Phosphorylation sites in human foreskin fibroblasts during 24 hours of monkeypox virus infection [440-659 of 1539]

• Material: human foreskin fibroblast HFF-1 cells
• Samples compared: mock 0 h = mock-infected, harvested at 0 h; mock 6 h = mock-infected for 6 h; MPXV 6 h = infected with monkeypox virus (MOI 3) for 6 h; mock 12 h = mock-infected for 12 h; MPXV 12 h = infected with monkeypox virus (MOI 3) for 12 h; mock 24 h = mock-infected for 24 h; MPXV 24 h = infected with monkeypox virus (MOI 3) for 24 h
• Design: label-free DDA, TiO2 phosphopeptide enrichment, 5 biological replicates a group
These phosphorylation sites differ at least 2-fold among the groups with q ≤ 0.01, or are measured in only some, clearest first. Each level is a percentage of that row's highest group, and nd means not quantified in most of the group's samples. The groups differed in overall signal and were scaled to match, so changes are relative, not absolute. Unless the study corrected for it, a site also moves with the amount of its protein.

Gene	Residue	Accession	Protein name	mock 0 h	mock 6 h	MPXV 6 h	mock 12 h	MPXV 12 h	mock 24 h	MPXV 24 h
BAG3	S291	O95817	BAG family molecular chaperone regulator 3	nd	67	27	80	22	100	35
KLC1	S521	Q07866	Kinesin light chain 1	45	36	28	28	50	29	100
MAP1B	S1618	P46821	Microtubule-associated protein 1B	100	44	34	26	12	26	15
ABI1	S323	Q8IZP0	Abl interactor 1	27	73	nd	36	80	100	76
SRRM2	S437	Q9UQ35	Serine/arginine repetitive matrix protein 2	100	56	57	49	19	20	12
MAPK8/MAPK10	T183 and/or Y185	P45983	Mitogen-activated protein kinase 8	nd	nd	25	nd	51	nd	100
IGFBP5	S125	P24593	Insulin-like growth factor-binding protein 5	100	39	31	42	34	39	11
NUMA1	S1991	Q14980	Nuclear mitotic apparatus protein 1	24	69	46	68	57	100	nd
TNKS1BP1	S1073	Q9C0C2	182 kDa tankyrase-1-binding protein	nd	nd	31	nd	38	nd	100
TBC1D10B	S707	Q4KMP7	TBC1 domain family member 10B	nd	26	nd	nd	100	23	72
MAP1B	S1772	P46821	Microtubule-associated protein 1B	42	31	nd	30	37	33	100
CSNK1D	S328	P48730	Casein kinase I isoform delta	57	57	32	64	38	100	53
SNX17	S437	Q15036	Sorting nexin-17	47	57	100	33	41	25	29
MAP4	S1073	P27816	Microtubule-associated protein 4	76	96	47	87	50	100	32
RPS6KA3	S715	P51812	Ribosomal protein S6 kinase alpha-3	51	37	40	40	58	32	100
DYNC1I2	S92	Q13409	Cytoplasmic dynein 1 intermediate chain 2	52	40	64	54	81	39	100
CBX3	S93	Q13185	Chromobox protein homolog 3	23	100	70	17	60	68	94
ATXN2L	S111	Q8WWM7	Ataxin-2-like protein	66	43	80	40	72	38	100
TRIM56	S475	Q9BRZ2	E3 ubiquitin-protein ligase TRIM56	100	50	26	66	46	63	27
AHNAK	S41	Q09666	Neuroblast differentiation-associated protein AHNAK	35	80	61	88	73	90	100
MKI67	S1861	P46013	Proliferation marker protein Ki-67	12	30	32	94	16	100	29
FILIP1L	S1049	Q4L180	Filamin A-interacting protein 1-like	67	81	100	59	87	43	55
NES	S578	P48681	Nestin	30	nd	35	23	37	21	100
HSPB1	S82	P04792	Heat shock protein beta-1	61	53	100	42	71	34	47
SLC16A3	T460	O15427	Monocarboxylate transporter 4	31	nd	36	38	56	41	100
AHNAK	S5752	Q09666	Neuroblast differentiation-associated protein AHNAK	95	44	95	100	33	49	24
BAG3	S386	O95817	BAG family molecular chaperone regulator 3	55	47	91	40	88	33	100
SRSF5	S227	Q13243	Serine/arginine-rich splicing factor 5	100	50	32	28	25	22	nd
TNS1	S1223	Q9HBL0	Tensin-1	62	80	60	92	74	100	31
MRC2	S1456	Q9UBG0	C-type mannose receptor 2	23	22	100	17	98	29	58
CEBPZ	S629	Q03701	CCAAT/enhancer-binding protein zeta	100	86	87	67	39	45	23
SQSTM1	S272	Q13501	Sequestosome-1	38	48	57	61	100	64	98
ZYX	S344	Q15942	Zyxin	41	38	70	37	81	43	100
GPS1	T479	Q13098	COP9 signalosome complex subunit 1	30	38	29	34	16	45	100
NDRG1	T366	Q92597	Protein NDRG1	100	51	50	52	57	57	15
TGFB1I1	S194	O43294	Transforming growth factor beta-1-induced transcript 1 protein	88	100	99	85	79	89	33
SRRM2	S908	Q9UQ35	Serine/arginine repetitive matrix protein 2	78	91	80	100	49	27	46
CDC20	T55 and/or T59	Q12834	Cell division cycle protein 20 homolog	nd	67	18	nd	nd	100	51
DYNC1I2	S104	Q13409	Cytoplasmic dynein 1 intermediate chain 2	nd	46	43	47	100	43	nd
CTPS1	S574	P17812	CTP synthase 1	100	83	44	47	20	33	18
MED1	S1207	Q15648	Mediator of RNA polymerase II transcription subunit 1	69	100	75	97	73	76	33
USP36	S610	Q9P275	Ubiquitin carboxyl-terminal hydrolase 36	36	37	50	21	66	27	100
TGOLN2	S298	O43493	Trans-Golgi network integral membrane protein 2	100	93	99	98	47	79	26
HNRNPU	S271	Q00839	Heterogeneous nuclear ribonucleoprotein U	100	21	28	44	41	20	20
SHROOM3	S443	Q8TF72	Protein Shroom3	97	80	43	100	30	42	33
TMSB4X	S2	P62328	Thymosin beta-4	40	35	36	38	40	35	100
CTTN	S405	Q14247	Src substrate cortactin	47	53	55	43	77	36	100
SRSF9	S197	Q13242	Serine/arginine-rich splicing factor 9	100	86	84	70	47	44	33
AHNAK	S5731	Q09666	Neuroblast differentiation-associated protein AHNAK	66	79	38	96	39	100	49
YBX1	S36	P67809	Y-box-binding protein 1	28	nd	31	nd	73	nd	100
EIF4B	S422	P23588	Eukaryotic translation initiation factor 4B	53	45	66	33	62	30	100
THRAP3	S379	Q9Y2W1	Thyroid hormone receptor-associated protein 3	42	30	38	26	26	30	100
SLC20A1	S265 and/or S269	Q8WUM9	Sodium-dependent phosphate transporter 1	45	64	49	54	100	40	96
TPR	T2116	P12270	Nucleoprotein TPR	38	42	100	28	94	nd	40
KIDINS220	S882 and/or S885	Q9ULH0	Kinase D-interacting substrate of 220 kDa	36	38	87	36	100	45	41
MAP1B	S1620	P46821	Microtubule-associated protein 1B	100	44	34	26	12	20	15
USO1	S952	O60763	General vesicular transport factor p115	82	100	84	75	34	39	31
USP15	S229	Q9Y4E8	Ubiquitin carboxyl-terminal hydrolase 15	58	49	64	44	77	35	100
TBC1D10B	T148	Q4KMP7	TBC1 domain family member 10B	88	100	41	99	58	91	91
BAZ1A	S1417	Q9NRL2	Bromodomain adjacent to zinc finger domain protein 1A	33	53	58	55	93	44	100
KLC2	S611	Q9H0B6	Kinesin light chain 2	nd	nd	12	nd	25	nd	100
FLNA	S1084	P21333	Filamin-A	42	53	37	70	32	100	44
EML4	S146	Q9HC35	Echinoderm microtubule-associated protein-like 4	64	100	43	88	40	78	29
NCBP1	S22	Q09161	Nuclear cap-binding protein subunit 1	58	32	100	26	70	27	52
NDE1	S306	Q9NXR1	Nuclear distribution protein nudE homolog 1	24	27	100	nd	92	34	44
SIRT1	S47	Q96EB6	NAD-dependent protein deacetylase sirtuin-1	65	58	20	62	65	60	100
MYCBP2	S2789	O75592	E3 ubiquitin-protein ligase MYCBP2	96	100	94	86	49	93	27
FIP1L1	S500	Q6UN15	Pre-mRNA 3'-end-processing factor FIP1	85	69	100	71	72	78	20
YAP1	S138	P46937	Transcriptional coactivator YAP1	62	32	48	37	92	50	100
KAT7	S57	O95251	Histone acetyltransferase KAT7	42	50	43	76	25	100	12
TTC7A	S647	Q9ULT0	Tetratricopeptide repeat protein 7A	84	68	73	63	76	100	33
ARHGEF2	S151	Q92974	Rho guanine nucleotide exchange factor 2	52	60	34	68	27	100	33
NSMCE3	S64	Q96MG7	Non-structural maintenance of chromosomes element 3 homolog	86	93	66	100	79	97	45
BCL7B	S112	Q9BQE9	B-cell CLL/lymphoma 7 protein family member B	73	100	80	nd	nd	86	32
SRSF3	S148	P84103	Serine/arginine-rich splicing factor 3	100	71	64	49	48	34	23
SH3BP4	S131	Q9P0V3	SH3 domain-binding protein 4	88	51	100	50	57	29	nd
SIPA1L1	S1708	O43166	Signal-induced proliferation-associated 1-like protein 1	90	45	100	90	27	39	nd
ZC3H13	S1208 and/or S1210	Q5T200	Zinc finger CCCH domain-containing protein 13	nd	43	15	nd	52	99	100
ARHGEF10	S379	O15013	Rho guanine nucleotide exchange factor 10	47	45	100	49	63	29	54
TTYH3	S519	Q9C0H2	Protein tweety homolog 3	70	100	73	91	70	88	28
ZC3H13	S833	Q5T200	Zinc finger CCCH domain-containing protein 13	100	66	90	48	31	40	33
PLEC	S149	Q15149	Plectin	33	30	35	30	32	39	100
AKAP12	S598	Q02952	A-kinase anchor protein 12	87	62	70	59	100	69	16
NFIC	S343	P08651	Nuclear factor 1 C-type	78	92	57	77	92	100	17
KIAA0930	S289 and/or T293	Q6ICG6	Uncharacterized protein KIAA0930	43	nd	50	36	75	35	100
PLCG1	S1248	P19174	1-phosphatidylinositol 4,5-bisphosphate phosphodiesterase gamma-1	36	43	100	36	96	39	nd
SPEN	S1268 and/or S1278	Q96T58	Msx2-interacting protein	80	41	71	35	100	38	43
TNS1	S1418	Q9HBL0	Tensin-1	98	100	74	83	50	94	33
LMO7	S706	Q8WWI1	LIM domain only protein 7	70	100	35	87	29	89	34
SON	S1948	P18583	Protein SON	100	64	52	38	56	69	22
TNKS1BP1	S1383	Q9C0C2	182 kDa tankyrase-1-binding protein	28	nd	37	nd	65	nd	100
NES	S934	P48681	Nestin	34	44	43	nd	49	34	100
SCARF2	S698	Q96GP6	Scavenger receptor class F member 2	72	100	33	94	54	93	76
ARFGEF2	S214	Q9Y6D5	Brefeldin A-inhibited guanine nucleotide-exchange protein 2	31	33	nd	nd	54	nd	100
SAFB	S601	Q15424	Scaffold attachment factor B1	34	36	59	28	74	28	100
CDK12	S385	Q9NYV4	Cyclin-dependent kinase 12	68	100	36	88	70	98	98
ARHGEF2	S177	Q92974	Rho guanine nucleotide exchange factor 2	58	90	31	95	nd	100	nd
EHBP1	S1058	Q8NDI1	EH domain-binding protein 1	66	42	100	33	72	41	77
STMN1	S16	P16949	Stathmin	38	86	100	83	87	82	45
LARP7	S298	Q4G0J3	La-related protein 7	80	56	90	37	100	36	97
SH3PXD2A	S1038	Q5TCZ1	SH3 and PX domain-containing protein 2A	76	57	100	40	75	38	62
SIPA1	S839	Q96FS4	Signal-induced proliferation-associated protein 1	45	57	46	33	65	33	100
SRSF9	S199	Q13242	Serine/arginine-rich splicing factor 9	100	86	84	70	47	44	33
SRGAP1	S940	Q7Z6B7	SLIT-ROBO Rho GTPase-activating protein 1	57	71	100	40	75	41	nd
HMGN3	S93	Q15651	High mobility group nucleosome-binding domain-containing protein 3	31	30	32	53	33	34	100
TCF4	S515	P15884	Transcription factor 4	75	79	100	83	60	89	31
TBC1D5	S554	Q92609	TBC1 domain family member 5	36	73	100	58	98	61	92
ZYX	S308	Q15942	Zyxin	32	40	37	57	27	100	43
BCL9L	S942	Q86UU0	B-cell CLL/lymphoma 9-like protein	89	84	100	60	52	36	nd
C2CD5	S293	Q86YS7	C2 domain-containing protein 5	33	31	61	34	85	38	100
CALD1	S759	Q05682	Caldesmon	33	48	55	63	60	58	100
ZC3H18	S78	Q86VM9	Zinc finger CCCH domain-containing protein 18	21	19	14	27	27	80	100
HNRNPA2B1	S212	P22626	Heterogeneous nuclear ribonucleoproteins A2/B1	nd	nd	29	nd	48	nd	100
ATXN1L	S284	P0C7T5	Ataxin-1-like	29	43	76	nd	100	48	nd
NES	S352	P48681	Nestin	35	44	48	35	81	20	100
CDR2L	S308	Q86X02	Cerebellar degeneration-related protein 2-like	29	39	29	nd	49	nd	100
CDK12	S383	Q9NYV4	Cyclin-dependent kinase 12	70	100	36	88	70	98	98
RACGAP1	S214	Q9H0H5	Rac GTPase-activating protein 1	nd	57	28	75	28	100	nd
ARHGEF2	S174	Q92974	Rho guanine nucleotide exchange factor 2	71	86	26	91	nd	100	32
DNAJC1	S480	Q96KC8	DnaJ homolog subfamily C member 1	100	44	21	17	nd	nd	nd
MAP1B	S1376	P46821	Microtubule-associated protein 1B	79	97	100	77	36	54	28
RICTOR	S1174 and/or S1177	Q6R327	Rapamycin-insensitive companion of mTOR	72	77	39	82	47	100	62
LARP6	S447	Q9BRS8	La-related protein 6	91	100	31	86	52	95	64
PDS5B	T1381	Q9NTI5	Sister chromatid cohesion protein PDS5 homolog B	78	77	100	87	41	33	53
DOCK5	S1766	Q9H7D0	Dedicator of cytokinesis protein 5	91	100	70	97	78	94	44
MLF2	S238	Q15773	Myeloid leukemia factor 2	57	nd	nd	100	65	96	30
DLC1	S523	Q96QB1	Rho GTPase-activating protein 7	93	49	89	53	100	58	36
CTTN	T401	Q14247	Src substrate cortactin	48	55	54	45	77	38	100
HCFC1	S666	P51610	Host cell factor 1	50	47	73	54	72	37	100
STK33	S441	Q9BYT3	Serine/threonine-protein kinase 33	28	nd	40	nd	100	34	nd
PTPN14	S578	Q15678	Tyrosine-protein phosphatase non-receptor type 14	100	93	36	78	39	48	48
VIM	S10	P08670	Vimentin	48	100	23	42	47	63	42
NHSL3	S858 and/or S862	Q9P206	NHS-like protein 3	71	65	35	85	nd	100	34
NMD3	S468	Q96D46	60S ribosomal export protein NMD3	39	40	37	37	35	31	100
HUWE1	S3808	Q7Z6Z7	E3 ubiquitin-protein ligase HUWE1	40	60	58	63	68	59	100
RAB8A	S181	P61006	Ras-related protein Rab-8A	42	44	44	56	49	67	100
DBN1	T331	Q16643	Drebrin	83	100	43	87	52	93	64
PPFIBP1	S999	Q86W92	Liprin-beta-1	59	60	100	41	24	17	16
LMNA	S414	P02545	Prelamin-A/C	42	89	37	100	nd	39	17
NDRG1	S333	Q92597	Protein NDRG1	72	100	30	68	42	78	19
TNS3	S776	Q68CZ2	Tensin-3	63	50	100	52	90	40	52
PEAK1	T852 and/or S854	Q9H792	Inactive tyrosine-protein kinase PEAK1	33	54	63	46	50	47	100
AHNAK	S570	Q09666	Neuroblast differentiation-associated protein AHNAK	56	46	23	56	40	100	30
PARVA	S19	Q9NVD7	Alpha-parvin	32	35	53	35	65	35	100
GAK	S829	O14976	Cyclin-G-associated kinase	97	100	92	98	65	83	42
PARVA	S14	Q9NVD7	Alpha-parvin	32	35	54	35	65	35	100
SAP30BP	S113	Q9UHR5	SAP30-binding protein	48	44	35	39	54	72	100
PML	S518 and/or S527	P29590	Protein PML	100	54	63	77	27	54	20
TRIM56	S471	Q9BRZ2	E3 ubiquitin-protein ligase TRIM56	100	50	26	66	46	63	27
CDC20	S51	Q12834	Cell division cycle protein 20 homolog	nd	92	24	nd	nd	100	nd
CLCC1	S509	Q96S66	Chloride channel CLIC-like protein 1	42	62	43	93	54	100	54
CHAMP1	S427	Q96JM3	Chromosome alignment-maintaining phosphoprotein 1	100	83	72	29	41	20	22
SH3KBP1	S230	Q96B97	SH3 domain-containing kinase-binding protein 1	100	86	68	83	58	81	34
SLC4A4	T254	Q9Y6R1	Electrogenic sodium bicarbonate cotransporter 1	38	40	55	41	60	41	100
YBX1	T271	P67809	Y-box-binding protein 1	nd	nd	nd	nd	31	nd	100
ASAP1	S843	Q9ULH1	Arf-GAP with SH3 domain, ANK repeat and PH domain-containing protein 1	35	55	71	38	83	42	100
AFDN	S1275	P55196	Afadin	27	65	nd	nd	53	72	100
RIPOR1	S334	Q6ZS17	Rho family-interacting cell polarization regulator 1	nd	35	25	35	67	27	100
PALM2AKAP2	S979	Q9Y2D5	PALM2-AKAP2 fusion protein	71	64	100	48	99	35	80
MYO10	T1888	Q9HD67	Unconventional myosin-X	100	79	63	40	76	nd	49
LMOD1	S508	P29536	Leiomodin-1	90	91	33	100	45	81	51
ASAP1	S726	Q9ULH1	Arf-GAP with SH3 domain, ANK repeat and PH domain-containing protein 1	28	63	47	65	87	61	100
FNBP1L	S501	Q5T0N5	Formin-binding protein 1-like	nd	nd	nd	nd	100	22	nd
PBK	T24	Q96KB5	Lymphokine-activated killer T-cell-originated protein kinase	nd	58	31	90	nd	100	71
SRRM2	S1893	Q9UQ35	Serine/arginine repetitive matrix protein 2	18	87	27	14	38	100	52
FRMD6	S544	Q96NE9	FERM domain-containing protein 6	100	84	87	68	62	73	21
LMNA	S423	P02545	Prelamin-A/C	35	14	100	24	26	nd	89
ZBTB21	S411	Q9ULJ3	Zinc finger and BTB domain-containing protein 21	62	60	100	37	86	33	84
HDGFL2	S633	Q7Z4V5	Hepatoma-derived growth factor-related protein 2	49	45	47	39	60	67	100
PSD3	S1020	Q9NYI0	PH and SEC7 domain-containing protein 3	86	14	48	87	79	100	95
RPS6KA4	S347	O75676	Ribosomal protein S6 kinase alpha-4	41	47	71	38	80	nd	100
RIPK1	S320	Q13546	Receptor-interacting serine/threonine-protein kinase 1	25	33	71	nd	100	nd	nd
ZSWIM8	S48	A7E2V4	Zinc finger SWIM domain-containing protein 8	53	48	75	47	100	39	61
MAP4K4	S900	O95819	Mitogen-activated protein kinase kinase kinase kinase 4	26	nd	85	nd	100	nd	nd
CASKIN2	S697 and/or S700	Q8WXE0	Caskin-2	70	72	42	89	47	100	38
RAD23B	S160	P54727	UV excision repair protein RAD23 homolog B	36	32	58	33	58	28	100
PAK4	S99	O96013	Serine/threonine-protein kinase PAK 4	43	53	29	74	43	100	33
LIMCH1	S233	Q9UPQ0	LIM and calponin homology domains-containing protein 1	41	32	38	33	51	nd	100
ALG3	S13	Q92685	Dol-P-Man:Man(5)GlcNAc(2)-PP-Dol alpha-1,3-mannosyltransferase	41	38	79	46	100	44	98
TLN1	S425	Q9Y490	Talin-1	35	51	100	75	75	90	88
TNKS1BP1	S435	Q9C0C2	182 kDa tankyrase-1-binding protein	39	71	94	56	100	52	68
CDK12	S355 and/or S357 and/or S359	Q9NYV4	Cyclin-dependent kinase 12	100	94	83	35	35	42	17
DENND4C	S1293	Q5VZ89	DENN domain-containing protein 4C	84	59	27	100	43	81	71
ATP13A1	S899	Q9HD20	Endoplasmic reticulum transmembrane helix translocase	47	56	35	75	52	100	53
RALGPS2	S308	Q86X27	Ras-specific guanine nucleotide-releasing factor RalGPS2	100	85	44	88	55	100	77
SAMD4A	S580	Q9UPU9	Protein Smaug homolog 1	88	63	100	38	92	42	nd
HDGFL2	S454	Q7Z4V5	Hepatoma-derived growth factor-related protein 2	40	40	100	33	79	46	nd
CAMK2D	T337	Q13557	Calcium/calmodulin-dependent protein kinase type II subunit delta	33	38	31	63	58	34	100
ARAF	S257	P10398	Serine/threonine-protein kinase A-Raf	100	92	22	87	25	90	77
BORCS5	S75	Q969J3	BLOC-1-related complex subunit 5	37	35	49	46	59	42	100
ZKSCAN1	S13	P17029	Zinc finger protein with KRAB and SCAN domains 1	62	81	74	72	62	100	28
PLEC	S4613	Q15149	Plectin	70	98	37	100	35	98	35
STK32C	S10	Q86UX6	Serine/threonine-protein kinase 32C	29	29	67	29	100	nd	52
HDGFL2	S634	Q7Z4V5	Hepatoma-derived growth factor-related protein 2	49	45	36	39	60	46	100
CDC42EP1	S195	Q00587	Cdc42 effector protein 1	100	23	37	39	nd	17	nd
NDEL1	S194 and/or S198	Q9GZM8	Nuclear distribution protein nudE-like 1	45	44	39	34	59	nd	100
ARHGEF2	S886	Q92974	Rho guanine nucleotide exchange factor 2	44	40	61	32	100	37	56
ARHGAP21	S881	Q5T5U3	Rho GTPase-activating protein 21	44	39	100	37	83	49	55
FAM53C	S232	Q9NYF3	Protein FAM53C	100	70	53	56	33	48	nd
SRRM1	S290 and/or S292	Q8IYB3	Serine/arginine repetitive matrix protein 1	nd	37	nd	22	nd	nd	100
STK32C	S18	Q86UX6	Serine/threonine-protein kinase 32C	29	29	67	29	100	nd	52
RAI14	S419	Q9P0K7	Ankycorbin	32	45	56	46	69	56	100
MAP1B	S1154	P46821	Microtubule-associated protein 1B	41	35	44	48	51	nd	100
MAP4	S941	P27816	Microtubule-associated protein 4	48	59	50	69	47	100	32
HUWE1	S2362	Q7Z6Z7	E3 ubiquitin-protein ligase HUWE1	nd	62	25	nd	nd	100	nd
ARHGAP12	S213	Q8IWW6	Rho GTPase-activating protein 12	42	nd	31	45	55	38	100
BUD13	S185	Q9BRD0	BUD13 homolog	100	47	59	44	30	27	26
PAK4	S104	O96013	Serine/threonine-protein kinase PAK 4	43	53	29	74	43	100	35
IRS2	T520 and/or T527	Q9Y4H2	Insulin receptor substrate 2	61	60	44	78	34	100	nd
MAP3K3	S340	Q99759	Mitogen-activated protein kinase kinase kinase 3	58	60	96	41	87	51	100
PAG1	S295 and/or S298	Q9NWQ8	Phosphoprotein associated with glycosphingolipid-enriched microdomains 1	100	87	57	87	56	80	38
EIF4G1	S1194	Q04637	Eukaryotic translation initiation factor 4 gamma 1	79	74	58	46	100	69	23
SP100	S231	P23497	Nuclear autoantigen Sp-100	40	33	nd	45	nd	46	100
RAB12	S21	Q6IQ22	Ras-related protein Rab-12	73	84	45	91	42	100	56
ARAF	S186	P10398	Serine/threonine-protein kinase A-Raf	43	40	100	nd	92	nd	72
SRRM2	S1462	Q9UQ35	Serine/arginine repetitive matrix protein 2	100	77	62	39	44	38	19
NUP214	S433	P35658	Nuclear pore complex protein Nup214	43	48	59	46	72	42	100
BCLAF1	T257	Q9NYF8	Bcl-2-associated transcription factor 1	100	68	62	72	77	82	30
BUB1	S655	O43683	Mitotic checkpoint serine/threonine-protein kinase BUB1	32	67	100	69	88	62	85
BCL9L	S991	Q86UU0	B-cell CLL/lymphoma 9-like protein	99	76	100	55	24	35	nd